== Leaf metabolites of field-grown Guinea grass (Panicum maximum) under elevated CO2 and canopy warming at 30 and 50 days ==

Guinea grass (Panicum maximum), a C4 tropical forage grass, was grown in irrigated field plots in Brazil during the dry winter season. Plots received ambient conditions, free-air CO2 enrichment to 600 ppm, infrared canopy warming of 2 °C, or both combined. The youngest fully expanded leaves were frozen in liquid nitrogen 30 and 50 days after the treatments began. Dried leaf powder was then profiled by gas chromatography–mass spectrometry. Because C4 photosynthesis already concentrates CO2 around Rubisco, warming is expected to affect such grasses more directly than extra CO2.

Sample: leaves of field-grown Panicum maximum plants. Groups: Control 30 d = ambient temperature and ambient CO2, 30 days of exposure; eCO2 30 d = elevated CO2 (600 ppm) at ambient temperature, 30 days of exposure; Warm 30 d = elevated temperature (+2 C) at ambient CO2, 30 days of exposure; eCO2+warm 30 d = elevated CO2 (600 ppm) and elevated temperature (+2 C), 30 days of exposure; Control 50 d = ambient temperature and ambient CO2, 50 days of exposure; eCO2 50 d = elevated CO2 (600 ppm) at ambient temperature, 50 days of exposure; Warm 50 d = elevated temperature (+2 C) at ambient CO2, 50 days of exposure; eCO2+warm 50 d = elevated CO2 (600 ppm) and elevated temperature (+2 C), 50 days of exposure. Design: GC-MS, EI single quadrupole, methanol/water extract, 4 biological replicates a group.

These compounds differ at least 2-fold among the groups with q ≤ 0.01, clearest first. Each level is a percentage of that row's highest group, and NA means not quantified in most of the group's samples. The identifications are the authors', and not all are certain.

Compound	Control 30 d	eCO2 30 d	Warm 30 d	eCO2+warm 30 d	Control 50 d	eCO2 50 d	Warm 50 d	eCO2+warm 50 d
Erythrose	8	27	100	27	4	79	33	88
2-Oxoglutaric acid	37	11	100	36	68	20	69	24
Mannose	10	100	36	24	18	25	18	29
Triacontanol	23	33	100	22	19	27	36	24
Xylose	30	49	78	51	20	37	62	100
Ascorbic acid	56	31	88	46	23	14	100	47
Lauric acid	44	62	100	61	15	31	55	46
Valine	24	35	81	60	23	31	100	75
1,3-Diaminopropane	18	54	100	47	31	46	76	46
Melibiose	27	36	73	56	19	35	100	73
Glucosylglycerol	40	49	100	53	27	30	75	52
Leucine	24	32	49	38	20	34	100	55
Isoleucine	23	42	64	48	21	59	100	60
Oxalic acid	99	100	26	24	78	83	52	32
Arabinose	36	40	64	51	27	42	100	55
Alpha-Tocopherol	53	55	100	83	27	31	87	79
Threonine	43	35	85	48	29	43	100	68
Glucoheptulose	52	56	100	47	31	88	77	53
Serine	43	36	91	47	39	41	100	58

Valine, leucine, isoleucine, threonine and serine all reach their highest levels in leaves warmed at ambient CO2 after 50 days, and levels are generally lower when warming is combined with elevated CO2. Oxalic acid runs the other way: it is highest in unwarmed plots at 30 days and lowest in warmed ones. Field plots vary considerably from ring to ring, so modest differences between groups should be read cautiously.